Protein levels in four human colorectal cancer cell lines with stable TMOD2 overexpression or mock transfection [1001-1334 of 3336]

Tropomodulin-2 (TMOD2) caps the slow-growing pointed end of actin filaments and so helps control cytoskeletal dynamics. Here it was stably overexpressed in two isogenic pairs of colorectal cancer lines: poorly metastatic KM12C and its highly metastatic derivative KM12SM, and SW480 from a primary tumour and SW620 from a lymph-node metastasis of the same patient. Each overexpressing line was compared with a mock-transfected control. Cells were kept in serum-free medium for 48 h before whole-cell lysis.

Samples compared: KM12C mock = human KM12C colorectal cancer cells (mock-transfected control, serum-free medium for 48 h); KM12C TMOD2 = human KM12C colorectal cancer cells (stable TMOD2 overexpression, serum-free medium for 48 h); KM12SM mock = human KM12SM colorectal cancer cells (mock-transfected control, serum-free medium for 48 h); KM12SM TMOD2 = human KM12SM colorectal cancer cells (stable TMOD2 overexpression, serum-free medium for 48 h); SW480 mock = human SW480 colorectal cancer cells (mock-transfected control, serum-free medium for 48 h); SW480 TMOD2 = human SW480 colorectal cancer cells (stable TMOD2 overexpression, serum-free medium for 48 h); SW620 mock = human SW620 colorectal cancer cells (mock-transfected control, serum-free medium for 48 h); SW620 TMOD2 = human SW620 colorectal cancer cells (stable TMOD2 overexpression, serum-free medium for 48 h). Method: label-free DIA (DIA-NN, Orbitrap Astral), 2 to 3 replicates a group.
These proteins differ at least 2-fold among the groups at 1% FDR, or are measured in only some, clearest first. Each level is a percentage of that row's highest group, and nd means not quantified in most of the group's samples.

Symbol	Name	KM12C mock	KM12C TMOD2	KM12SM mock	KM12SM TMOD2	SW480 mock	SW480 TMOD2	SW620 mock	SW620 TMOD2
CLSPN	Claspin	64	92	55	20	78	89	93	100
PLCH1	1-phosphatidylinositol 4,5-bisphosphate phosphodiesterase eta-1	88	83	100	98	26	23	48	47
TACC1	Transforming acidic coiled-coil-containing protein 1	26	34	47	38	77	100	96	99
IREB2	Iron-responsive element-binding protein 2	84	100	21	32	72	49	99	75
TWF2	Twinfilin-2	100	91	64	69	73	66	38	53
EEF1E1	Eukaryotic translation elongation factor 1 epsilon-1	34	42	59	50	68	65	100	88
VAT1	Synaptic vesicle membrane protein VAT-1 homolog	90	74	100	57	86	83	36	37
NCSTN	Nicastrin	96	87	89	100	34	41	52	49
AK4	Adenylate kinase 4, mitochondrial	88	81	67	63	100	98	43	40
TSPAN3	Tetraspanin-3	100	98	58	64	34	32	47	34
GGCT	Gamma-glutamylcyclotransferase	59	54	76	100	87	90	57	40
STRA6	Receptor for retinol uptake STRA6	nd	nd	nd	nd	43	100	12	37
AURKB	Aurora kinase B	40	46	64	33	91	100	70	87
SMTN	Smoothelin	27	39	34	26	46	42	87	100
PPP1R13L	RelA-associated inhibitor	24	26	49	43	80	100	26	52
ATP5PD	ATP synthase peripheral stalk subunit d, mitochondrial	75	81	71	100	44	38	50	42
TRIP10	Cdc42-interacting protein 4	99	100	74	56	74	82	32	37
EEF1AKMT4	EEF1A lysine methyltransferase 4	30	36	29	28	100	79	18	12
NAXE	NAD(P)H-hydrate epimerase	26	43	58	32	90	100	79	67
ABR	Active breakpoint cluster region-related protein	46	33	43	42	70	70	100	100
MTPAP	Poly(A) RNA polymerase, mitochondrial	89	97	100	92	36	39	51	55
ARHGEF2	Rho guanine nucleotide exchange factor 2	68	60	49	33	55	61	82	100
AASS	Alpha-aminoadipic semialdehyde synthase, mitochondrial	44	41	58	63	74	100	21	21
MAP7D1	MAP7 domain-containing protein 1	28	18	32	21	60	77	100	84
TK1	Thymidine kinase, cytosolic	41	33	35	32	87	100	65	94
H1-5	Histone H1.5	67	57	66	32	58	68	100	66
DOCK6	Dedicator of cytokinesis protein 6	96	71	74	99	31	35	85	100
DDI2	Protein DDI1 homolog 2	93	100	60	58	34	43	57	54
AP2A1	AP-2 complex subunit alpha-1	46	41	82	86	99	100	69	80
SH3BGRL2	SH3 domain-binding glutamic acid-rich-like protein 2	100	93	98	92	69	15	97	86
PUS1	Pseudouridylate synthase 1 homolog	80	72	79	100	37	36	55	50
APAF1	Apoptotic protease-activating factor 1	86	63	68	100	39	35	31	35
CCNB1	G2/mitotic-specific cyclin-B1	44	48	100	37	97	90	72	93
IGBP1	Immunoglobulin-binding protein 1	38	46	40	40	83	81	100	89
FAM3C	Protein FAM3C	86	81	99	100	85	98	48	40
PARP9	Protein mono-ADP-ribosyltransferase PARP9	43	100	32	33	9	nd	11	27
TPPP3	Tubulin polymerization-promoting protein family member 3	nd	8	47	nd	nd	41	100	94
AASDHPPT	L-aminoadipate-semialdehyde dehydrogenase-phosphopantetheinyl transferase	39	38	37	48	65	59	81	100
GULP1	PTB domain-containing engulfment adapter protein 1	100	66	52	63	96	61	18	nd
CLIC1	Chloride intracellular channel protein 1	57	60	63	45	83	76	100	90
ITM2C	Integral membrane protein 2C	86	100	65	46	14	15	37	44
GOLGA4	Golgin subfamily A member 4	61	39	58	70	83	100	34	32
TCEA3	Transcription elongation factor A protein 3	nd	21	37	100	50	48	14	13
QPCTL	Glutaminyl-peptide cyclotransferase-like protein	65	68	100	93	56	53	33	22
CYTH3	Cytohesin-3	15	16	nd	nd	100	94	nd	10
ANP32A	Acidic leucine-rich nuclear phosphoprotein 32 family member A	100	99	69	84	49	46	52	48
MRFAP1	MORF4 family-associated protein 1	28	72	23	15	63	61	100	81
FASN	Fatty acid synthase	100	100	46	57	67	62	68	65
TC2N	Tandem C2 domains nuclear protein	100	84	61	72	31	14	nd	nd
SLC7A1	High affinity cationic amino acid transporter 1	42	58	72	100	98	86	61	29
PLCD1	1-phosphatidylinositol 4,5-bisphosphate phosphodiesterase delta-1	30	22	33	100	22	28	16	20
GPX2	Glutathione peroxidase 2	60	100	58	16	nd	nd	31	54
ATP1A3	Sodium/potassium-transporting ATPase subunit alpha-3	88	74	21	69	63	100	nd	17
UQCRFS1	Cytochrome b-c1 complex subunit Rieske, mitochondrial	83	76	73	100	43	43	45	43
CASP8	Caspase-8	90	100	58	63	74	74	45	30
INPP5D	Phosphatidylinositol 3,4,5-trisphosphate 5-phosphatase 1	nd	nd	nd	nd	25	33	81	100
LHPP	Phospholysine phosphohistidine inorganic pyrophosphate phosphatase	93	57	53	100	24	32	57	52
HKDC1	Hexokinase HKDC1	10	14	nd	14	37	nd	100	39
TRIP6	Thyroid receptor-interacting protein 6	58	22	39	52	100	77	nd	nd
MYO1C	Unconventional myosin-Ic	53	55	50	53	100	94	39	38
MIA3	Transport and Golgi organization protein 1 homolog	73	74	92	100	38	37	44	44
GALNT2	Polypeptide N-acetylgalactosaminyltransferase 2	86	100	93	86	36	35	43	44
EPHX2	Bifunctional epoxide hydrolase 2	51	58	59	100	98	99	14	50
SPC25	Kinetochore protein Spc25	19	26	53	21	76	100	52	72
BIN1	Myc box-dependent-interacting protein 1	57	58	64	42	22	37	100	91
KLF5	Krueppel-like factor 5	47	70	73	100	21	25	39	37
YBX3	Y-box-binding protein 3	69	68	46	35	83	100	81	52
SPPL2B	Signal peptide peptidase-like 2B	100	94	55	98	17	31	34	35
AP3B1	AP-3 complex subunit beta-1	91	84	77	100	42	46	51	49
BCAR1	Breast cancer anti-estrogen resistance protein 1	41	48	35	31	59	56	100	71
DNTTIP2	Deoxynucleotidyltransferase terminal-interacting protein 2	44	60	66	26	98	100	64	79
CHCHD6	MICOS complex subunit MIC25	94	95	36	33	92	100	69	75
ASRGL1	Isoaspartyl peptidase/L-asparaginase	23	nd	13	nd	84	100	79	41
FRG1	Protein FRG1	36	49	24	27	53	63	90	100
FH	Fumarate hydratase, mitochondrial	94	100	95	94	48	46	57	62
CWC15	Spliceosome-associated protein CWC15 homolog	25	31	31	40	72	87	100	96
MTO1	5-taurinomethyluridine-[tRNA] synthase subunit MTO1, mitochondrial	84	77	84	100	36	33	43	36
NADK2	NAD kinase 2, mitochondrial	100	70	79	87	30	34	74	65
ITM2B	Integral membrane protein 2B	76	100	69	71	71	76	26	24
GAA	Lysosomal alpha-glucosidase	76	75	50	40	38	47	90	100
SP100	Nuclear autoantigen Sp-100	28	100	25	40	29	51	52	80
VCL	Vinculin	91	81	83	98	51	47	85	100
PSMD5	26S proteasome non-ATPase regulatory subunit 5	78	78	100	43	58	41	60	57
RFC1	Replication factor C subunit 1	55	53	49	38	88	86	100	99
RDH13	Retinol dehydrogenase 13	100	83	53	85	41	39	42	41
SAAL1	Protein SAAL1	34	40	35	46	100	83	73	85
BDH1	D-beta-hydroxybutyrate dehydrogenase, mitochondrial	57	60	100	93	53	42	38	39
TARS2	Threonine--tRNA ligase, mitochondrial	100	93	74	77	34	40	52	59
PRTFDC1	Phosphoribosyltransferase domain-containing protein 1	65	53	60	94	20	34	100	68
SULT1A1	Sulfotransferase 1A1	13	22	31	28	100	92	34	77
PPID	Peptidyl-prolyl cis-trans isomerase D	48	45	95	73	54	53	97	100
SIPA1	Signal-induced proliferation-associated protein 1	23	100	84	69	65	63	61	36
MAP2K4	Dual specificity mitogen-activated protein kinase kinase 4	100	62	86	89	18	nd	nd	nd
LDHB	L-lactate dehydrogenase B chain	52	48	51	54	72	64	100	98
CAV1	Caveolin-1	44	83	56	100	20	37	48	66
CHMP2A	Charged multivesicular body protein 2a	62	69	76	53	96	100	40	48
MLF2	Myeloid leukemia factor 2	52	52	31	48	97	96	92	100
SLC38A2	Sodium-coupled neutral amino acid symporter 2	27	23	59	80	67	64	74	100
ACAT2	Acetyl-CoA acetyltransferase, cytosolic	41	44	60	100	68	61	36	38
SMCHD1	Structural maintenance of chromosomes flexible hinge domain-containing protein 1	38	41	51	52	86	100	74	72
ERCC6L	DNA excision repair protein ERCC-6-like	28	50	51	37	99	100	66	77
EMD	Emerin	43	41	64	52	73	82	67	100
ALAD	Delta-aminolevulinic acid dehydratase	100	93	85	91	23	21	81	63
ASAH1	Acid ceramidase	73	65	100	68	40	39	35	34
HDAC4	Histone deacetylase 4	13	19	36	6	33	33	96	100
MACC1	Metastasis-associated in colon cancer protein 1	33	30	34	41	22	nd	100	99
KYAT1	Kynurenine--oxoglutarate transaminase 1	19	13	52	34	31	41	35	100
FGFR4	Fibroblast growth factor receptor 4	100	48	22	20	16	13	25	38
RNASEH1	Ribonuclease H1	46	33	21	11	88	100	64	91
SNX2	Sorting nexin-2	99	97	95	100	67	65	41	47
CNN2	Calponin-2	46	48	41	36	100	95	69	77
ACAD11	Acyl-CoA dehydrogenase family member 11	74	58	64	100	30	39	27	30
HUWE1	E3 ubiquitin-protein ligase HUWE1	51	49	54	58	94	94	100	89
UACA	Uveal autoantigen with coiled-coil domains and ankyrin repeats	81	92	89	100	48	62	39	41
SYPL1	Synaptophysin-like protein 1	53	55	56	61	100	46	29	31
EPPK1	Epiplakin	24	100	28	34	39	31	17	21
INPPL1	Phosphatidylinositol 3,4,5-trisphosphate 5-phosphatase 2	42	26	39	27	46	50	96	100
HDDC2	5'-deoxynucleotidase HDDC2	76	100	85	78	34	31	88	44
FHOD1	FH1/FH2 domain-containing protein 1	30	32	55	56	44	50	93	100
ARHGDIA	Rho GDP-dissociation inhibitor 1	67	54	44	36	52	50	99	100
ACSS2	Acetyl-coenzyme A synthetase, cytoplasmic	46	38	30	45	85	100	29	61
LANCL2	LanC-like protein 2	30	35	37	41	82	68	100	87
PMM2	Phosphomannomutase 2	100	91	78	78	40	38	51	43
SHOC2	Leucine-rich repeat protein SHOC-2	68	64	82	100	24	27	32	41
ASPSCR1	Tether containing UBX domain for GLUT4	26	38	29	26	56	48	100	90
KLC4	Kinesin light chain 4	76	61	97	100	28	41	61	61
CDC42BPG	Serine/threonine-protein kinase MRCK gamma	100	84	60	38	23	29	42	24
FBLIM1	Filamin-binding LIM protein 1	56	100	40	35	27	13	40	32
GLOD4	Glyoxalase domain-containing protein 4	84	77	81	100	50	46	58	55
SLC35B2	Adenosine 3'-phospho 5'-phosphosulfate transporter 1	73	72	100	85	39	45	60	59
NHSL3	NHS-like protein 3	91	82	100	35	32	32	29	33
P4HB	Protein disulfide-isomerase	100	98	61	54	49	50	81	66
RDH11	Retinol dehydrogenase 11	76	67	62	100	50	51	41	36
PAK1IP1	p21-activated protein kinase-interacting protein 1	38	45	57	19	87	62	100	97
GMPS	GMP synthase [glutamine-hydrolyzing]	45	48	54	60	100	90	52	55
ATP5PO	ATP synthase peripheral stalk subunit OSCP, mitochondrial	100	99	91	97	46	42	54	54
MISP	Mitotic interactor and substrate of PLK1	52	72	65	37	45	37	96	100
PES1	Pescadillo homolog	84	88	47	43	100	96	87	97
CADM1	Cell adhesion molecule 1	nd	nd	nd	nd	100	87	16	nd
RASA3	Ras GTPase-activating protein 3	nd	26	28	23	56	72	100	83
MANEA	Glycoprotein endo-alpha-1,2-mannosidase	60	38	68	59	26	15	100	83
GOLGA5	Golgin subfamily A member 5	89	88	100	98	43	46	43	36
SARG	Specifically androgen-regulated gene protein	40	70	35	21	94	86	75	100
GDPGP1	GDP-D-glucose phosphorylase 1	92	68	81	100	17	nd	37	35
ADH5	Alcohol dehydrogenase class-3	100	100	88	74	52	46	42	44
SYNE3	Nesprin-3	27	28	22	25	53	70	76	100
CDV3	Protein CDV3 homolog	32	44	52	35	83	90	100	79
COPG2	Coatomer subunit gamma-2	88	95	100	88	47	62	37	55
TMED5	Transmembrane emp24 domain-containing protein 5	70	78	100	81	41	40	49	50
MTHFD1L	Monofunctional C1-tetrahydrofolate synthase, mitochondrial	43	44	38	51	53	53	100	67
GSS	Glutathione synthetase	100	77	80	81	49	47	67	77
REPIN1	DNA-binding protein REPIN1	38	30	34	56	36	32	86	100
GMPR2	GMP reductase 2	100	89	92	92	48	40	34	53
ZFP36L2	mRNA decay activator protein ZFP36L2	87	71	100	75	11	12	31	32
RFX3	Transcription factor RFX3	99	87	100	94	25	16	46	30
IRF2BPL	Probable E3 ubiquitin-protein ligase IRF2BPL	22	25	33	29	99	100	75	67
UTP20	Small subunit processome component 20 homolog	85	100	67	56	52	50	43	49
ACSF2	Medium-chain acyl-CoA ligase ACSF2, mitochondrial	87	77	31	100	78	72	28	26
ARL1	ADP-ribosylation factor-like protein 1	100	82	78	99	68	34	38	33
ANKLE2	Ankyrin repeat and LEM domain-containing protein 2	100	94	61	72	38	44	46	41
HMGN2	Non-histone chromosomal protein HMG-17	51	49	70	33	78	100	59	87
DFFB	DNA fragmentation factor subunit beta	97	98	100	87	35	37	46	41
WDR43	WD repeat-containing protein 43	53	61	55	35	89	85	100	70
PLPP3	Phospholipid phosphatase 3	51	24	26	23	22	23	100	93
PTGR2	Prostaglandin reductase 2	nd	nd	nd	7	100	89	83	96
ADAP1	Arf-GAP with dual PH domain-containing protein 1	91	77	100	90	28	40	84	70
MEPCE	7SK snRNA methylphosphate capping enzyme	49	42	49	43	100	86	34	46
ARHGEF1	Rho guanine nucleotide exchange factor 1	100	77	79	78	70	74	52	43
RPLP2	Large ribosomal subunit protein P2	34	60	34	39	100	61	70	40
CALU	Calumenin	45	95	85	73	95	100	64	51
NAA16	N-alpha-acetyltransferase 16, NatA auxiliary subunit	66	75	85	100	35	36	46	31
STK24	Serine/threonine-protein kinase 24	47	42	44	46	100	84	89	72
TOP2A	DNA topoisomerase 2-alpha	34	47	95	38	73	100	41	38
HDHD3	Haloacid dehalogenase-like hydrolase domain-containing protein 3	91	100	83	78	50	40	40	36
SFXN3	Sideroflexin-3	63	44	52	33	64	80	95	100
OXSM	3-oxoacyl-[acyl-carrier-protein] synthase, mitochondrial	100	88	72	88	46	27	55	51
TJP3	Tight junction protein ZO-3	79	100	98	47	31	41	26	23
PLA2G4A	Cytosolic phospholipase A2	37	46	100	56	45	nd	nd	nd
PGM2L1	Glucose 1,6-bisphosphate synthase	48	32	79	60	51	60	100	72
LMNA	Prelamin-A/C	97	96	100	78	67	69	49	55
TMEM165	Putative divalent cation/proton antiporter TMEM165	92	81	100	82	35	34	63	48
RAP1GDS1	Rap1 GTPase-GDP dissociation stimulator 1	100	99	71	40	42	27	57	40
FAM83D	Protein FAM83D	34	49	64	45	100	99	31	33
GEMIN5	Gem-associated protein 5	40	45	50	49	100	94	44	39
DNM1	Dynamin-1	79	75	32	33	94	100	80	92
ADGRG1	Adhesion G-protein coupled receptor G1	47	37	31	41	51	38	100	92
THYN1	Thymocyte nuclear protein 1	55	42	94	100	67	62	63	82
ATP5IF1	ATPase inhibitor, mitochondrial	73	64	100	63	20	13	32	22
AGPAT5	1-acyl-sn-glycerol-3-phosphate acyltransferase epsilon	68	70	100	73	28	27	68	71
DDX5	Probable ATP-dependent RNA helicase DDX5	74	77	49	51	69	75	94	100
LARP4	La-related protein 4	50	67	57	41	69	84	100	80
KIF21A	Kinesin-like protein KIF21A	81	48	73	100	29	47	82	72
TPBG	Trophoblast glycoprotein	54	60	51	43	100	98	11	18
TMED10	Transmembrane emp24 domain-containing protein 10	100	99	100	99	48	48	59	48
CSRP1	Cysteine and glycine-rich protein 1	55	69	29	27	100	73	35	38
PRPS1	Ribose-phosphate pyrophosphokinase 1	43	40	64	57	60	59	100	94
STX6	Syntaxin-6	22	30	31	39	100	81	35	35
COMT	Catechol O-methyltransferase	100	95	63	55	27	31	92	83
DHODH	Dihydroorotate dehydrogenase (quinone), mitochondrial	75	64	71	82	37	34	90	100
SATB1	DNA-binding protein SATB1	90	99	100	96	21	24	nd	29
KIFC1	Kinesin-like protein KIFC1	40	43	46	44	75	85	76	100
VPS35L	VPS35 endosomal protein-sorting factor-like	nd	nd	nd	nd	100	81	23	15
USO1	General vesicular transport factor p115	97	100	89	63	46	48	69	68
MANF	Mesencephalic astrocyte-derived neurotrophic factor	100	80	71	58	44	39	53	49
SLIT1	Slit homolog 1 protein	86	65	95	100	91	86	52	37
ARF6	ADP-ribosylation factor 6	88	79	83	100	51	42	53	56
PRKDC	DNA-dependent protein kinase catalytic subunit	91	49	82	100	92	86	61	59
TCAF1	TRPM8 channel-associated factor 1	59	70	38	34	68	61	70	100
ARR3	Arrestin-C	37	24	70	72	61	100	97	69
MRPL2	Large ribosomal subunit protein uL2m	100	73	66	51	34	51	58	42
IMUP	Immortalization up-regulated protein	64	65	57	24	89	100	53	64
RNF128	E3 ubiquitin-protein ligase RNF128	35	31	12	nd	52	nd	100	70
SDCBP	Syntenin-1	72	68	100	88	72	81	33	28
MRM1	rRNA methyltransferase 1, mitochondrial	52	69	100	84	25	29	19	16
SPTLC2	Serine palmitoyltransferase 2	90	92	75	100	64	75	34	43
ETFDH	Electron transfer flavoprotein-ubiquinone oxidoreductase, mitochondrial	80	60	100	53	18	22	75	54
AMACR	Alpha-methylacyl-CoA racemase	69	47	48	39	14	15	100	42
ATXN2	Ataxin-2	100	80	94	89	36	41	39	42
SMG9	Nonsense-mediated mRNA decay factor SMG9	24	36	35	28	100	95	72	60
PAFAH1B2	Platelet-activating factor acetylhydrolase IB subunit alpha2	60	53	21	68	100	91	86	58
UBE2K	Ubiquitin-conjugating enzyme E2 K	75	100	84	43	48	49	82	68
G6PD	Glucose-6-phosphate 1-dehydrogenase	59	48	43	49	81	100	65	85
HSPA9	Stress-70 protein, mitochondrial	95	89	87	100	55	50	63	57
MALT1	Mucosa-associated lymphoid tissue lymphoma translocation protein 1	29	21	35	32	100	94	75	57
IGF1R	Insulin-like growth factor 1 receptor	100	92	72	74	47	41	29	36
SHQ1	Protein SHQ1 homolog	12	34	20	32	91	100	70	91
TRAP1	Heat shock protein 75 kDa, mitochondrial	82	87	93	100	49	50	70	72
RUSF1	RUS family member 1	80	100	67	54	47	51	35	35
F11R	Junctional adhesion molecule A	80	79	100	72	57	52	49	42
TOMM70	Mitochondrial import receptor subunit TOM70	86	82	98	100	54	45	69	70
RIDA	2-iminobutanoate/2-iminopropanoate deaminase	51	50	81	100	37	32	39	41
BRI3BP	BRI3-binding protein	100	93	81	75	27	34	51	52
PCMT1	Protein-L-isoaspartate(D-aspartate) O-methyltransferase	36	60	53	63	64	60	100	66
DCTD	Deoxycytidylate deaminase	50	46	44	28	85	51	78	100
UHRF1	E3 ubiquitin-protein ligase UHRF1	38	38	53	46	96	100	80	88
PLOD3	Multifunctional procollagen lysine hydroxylase and glycosyltransferase LH3	62	54	70	56	87	100	45	58
DGKA	Diacylglycerol kinase alpha	nd	nd	95	100	36	51	12	26
VSNL1	Visinin-like protein 1	32	46	37	48	77	82	70	100
ZCCHC3	Zinc finger CCHC domain-containing protein 3	37	15	17	20	19	34	100	61
EIF2AK4	eIF-2-alpha kinase GCN2	23	23	58	68	80	100	63	57
STK4	Serine/threonine-protein kinase 4	46	45	38	45	100	98	95	90
MYH10	Myosin-10	nd	14	nd	nd	27	35	95	100
STMN3	Stathmin-3	nd	nd	nd	nd	100	99	nd	12
LACTB2	Endoribonuclease LACTB2	61	65	77	100	51	41	33	43
UQCRB	Cytochrome b-c1 complex subunit 7	46	77	65	100	48	36	48	39
NAP1L4	Nucleosome assembly protein 1-like 4	49	55	42	47	100	97	100	85
PTER	N-acetyltaurine hydrolase	91	100	31	42	58	58	78	75
VDAC2	Non-selective voltage-gated ion channel VDAC2	85	100	97	75	52	48	93	78
PRXL2A	Peroxiredoxin-like 2A	35	54	37	100	26	34	49	80
TSPAN13	Tetraspanin-13	79	51	100	86	44	28	30	22
PARVA	Alpha-parvin	37	28	32	29	80	100	65	69
PRKAR1B	cAMP-dependent protein kinase type I-beta regulatory subunit	31	46	18	16	41	84	100	92
TCEAL4	Transcription elongation factor A protein-like 4	68	35	28	34	75	100	71	74
SLC25A40	Mitochondrial glutathione transporter SLC25A40	66	75	89	100	64	71	26	32
FKBP10	Peptidyl-prolyl cis-trans isomerase FKBP10	59	43	73	100	48	55	92	74
PAIP1	Polyadenylate-binding protein-interacting protein 1	64	50	73	56	41	41	93	100
C11orf68	UPF0696 protein C11orf68	61	41	72	53	38	28	100	76
CLCC1	Chloride channel CLIC-like protein 1	100	96	90	46	nd	14	58	38
CAPNS1	Calpain small subunit 1	61	84	45	43	84	100	77	77
SART3	Spliceosome associated factor 3, U4/U6 recycling protein	100	91	83	89	51	50	58	50
PSMC2	26S proteasome regulatory subunit 7	61	62	50	47	100	95	61	63
TFCP2	Alpha-globin transcription factor CP2	64	69	nd	30	74	78	100	99
KYAT3	Kynurenine--oxoglutarate transaminase 3	100	96	80	78	48	47	40	39
HMGB1	High mobility group protein B1	86	67	86	100	74	78	66	41
XPO4	Exportin-4	70	77	87	100	63	57	57	37
ELOA	Elongin-A	28	28	50	50	92	100	48	57
ACP6	Lysophosphatidic acid phosphatase type 6	90	75	88	100	23	26	73	70
ALDH9A1	4-trimethylaminobutyraldehyde dehydrogenase	100	92	77	83	50	49	47	54
ARRB2	Beta-arrestin-2	33	43	86	100	56	51	41	18
VPS37B	Vacuolar protein sorting-associated protein 37B	58	87	84	57	24	16	94	100
SLC4A2	Anion exchange protein 2	70	100	23	32	47	45	48	48
ADSL	Adenylosuccinate lyase	64	63	46	42	80	75	100	100
ENDOD1	Endonuclease domain-containing 1 protein	61	100	69	29	41	73	41	28
LIMA1	LIM domain and actin-binding protein 1	53	70	54	41	100	97	65	50
QPRT	Nicotinate-nucleotide pyrophosphorylase [carboxylating]	nd	nd	nd	nd	18	32	66	100
FOXRED1	FAD-dependent oxidoreductase domain-containing protein 1	78	81	89	100	43	55	48	51
TMEM65	Transmembrane protein 65	63	56	88	100	37	42	25	22
CANT1	Soluble calcium-activated nucleotidase 1	100	74	78	63	32	27	53	53
PDAP1	28 kDa heat- and acid-stable phosphoprotein	48	43	46	46	100	94	48	46
SAFB	Scaffold attachment factor B1	36	51	76	35	80	100	75	62
MTIF3	Translation initiation factor IF-3, mitochondrial	100	64	78	82	54	21	45	35
ATRX	Transcriptional regulator ATRX	32	30	45	50	72	100	71	81
RELCH	RAB11-binding protein RELCH	75	76	100	61	37	47	40	31
LSM3	U6 snRNA-associated Sm-like protein LSm3	31	53	48	31	63	67	100	81
CDCP1	CUB domain-containing protein 1	41	39	45	39	100	86	73	50
BAG3	BAG family molecular chaperone regulator 3	27	43	52	36	64	100	44	44
TSR2	Pre-rRNA-processing protein TSR2 homolog	19	60	52	26	100	90	82	93
FBLN1	Fibulin-1	33	81	100	66	41	34	39	20
YWHAQ	14-3-3 protein theta	65	63	63	45	100	93	82	89
ESF1	ESF1 homolog	48	42	45	39	100	81	91	86
PQBP1	Polyglutamine-binding protein 1	54	49	47	47	93	82	100	79
CTBP1	C-terminal-binding protein 1	96	77	71	55	40	44	96	100
XRN2	5'-3' exoribonuclease 2	42	48	43	48	91	100	85	86
TESC	Calcineurin B homologous protein 3	52	100	52	48	24	11	32	29
ARPC5L	Actin-related protein 2/3 complex subunit 5-like protein	53	53	48	36	97	97	100	79
SORT1	Sortilin	100	72	90	62	58	93	25	33
RSBN1L	Lysine-specific demethylase RSBN1L	31	16	26	34	100	100	57	44
MST1R	Macrophage-stimulating protein receptor	86	79	25	31	97	100	56	67
REEP4	Receptor expression-enhancing protein 4	65	58	100	82	52	45	28	33
RSU1	Ras suppressor protein 1	84	99	84	100	53	61	43	53
TUBB4B	Tubulin beta-4B chain	100	92	95	87	91	76	48	53
KNSTRN	Small kinetochore-associated protein	30	44	84	44	100	93	50	82
SIVA1	Apoptosis regulatory protein Siva	37	33	14	23	100	79	66	93
FEN1	Flap endonuclease 1	52	49	49	70	100	95	87	100
PDCD10	Programmed cell death protein 10	46	43	50	53	100	90	69	71
USP22	Ubiquitin carboxyl-terminal hydrolase 22	36	40	31	41	50	40	100	97
PYCR2	Pyrroline-5-carboxylate reductase 2	73	71	100	67	42	40	50	55
GRK2	Beta-adrenergic receptor kinase 1	80	70	87	96	39	42	78	100
CBLB	E3 ubiquitin-protein ligase CBL-B	54	71	100	71	9	nd	32	28
STMN1	Stathmin	66	44	100	96	82	89	97	97
BACC1	BPTF-associated chromatin complex component 1	36	23	44	33	71	72	85	100
CCDC25	Coiled-coil domain-containing protein 25	51	35	100	91	48	47	33	34
GDI1	Rab GDP dissociation inhibitor alpha	77	74	100	54	48	52	40	55
H1-10	Histone H1.10	59	44	84	100	77	88	41	51
SPTAN1	Spectrin alpha chain, non-erythrocytic 1	78	80	84	100	50	53	58	57
NUDT3	Diphosphoinositol polyphosphate phosphohydrolase 1	37	30	42	47	48	43	94	100
CDC123	Translation initiation factor eIF2 assembly protein	64	92	46	36	96	100	88	86
POLG	DNA polymerase subunit gamma-1	69	78	48	30	88	77	85	100
TBC1D8B	TBC1 domain family member 8B	51	48	90	100	25	22	29	15
ACSF3	Malonate--CoA ligase ACSF3, mitochondrial	93	79	63	100	42	39	46	49
CAST	Calpastatin	47	58	78	41	88	100	71	54
ATL2	Atlastin-2	38	46	31	23	83	100	51	49
TIMM44	Mitochondrial import inner membrane translocase subunit TIM44	87	91	83	100	50	48	49	47
HPF1	Histone PARylation factor 1	49	33	30	23	54	60	84	100
CDS1	Phosphatidate cytidylyltransferase 1	97	100	83	66	38	21	nd	nd
OCIAD1	OCIA domain-containing protein 1	90	100	64	35	52	47	73	64
FMR1	Fragile X messenger ribonucleoprotein 1	33	28	90	100	91	92	50	77
MAOA	Amine oxidase [flavin-containing] A	53	30	37	78	68	100	30	11
UNC93B1	Protein unc-93 homolog B1	88	100	28	30	38	29	25	18
PSMD2	26S proteasome non-ATPase regulatory subunit 2	57	60	48	49	100	91	61	61
LETM1	Mitochondrial proton/calcium exchanger protein	95	100	79	53	47	46	73	64
SLC20A2	Sodium-dependent phosphate transporter 2	53	64	73	100	69	36	45	18
SYNGR2	Synaptogyrin-2	46	48	36	40	58	56	100	84
RGPD5	RANBP2-like and GRIP domain-containing protein 5/6	33	36	28	29	87	100	19	35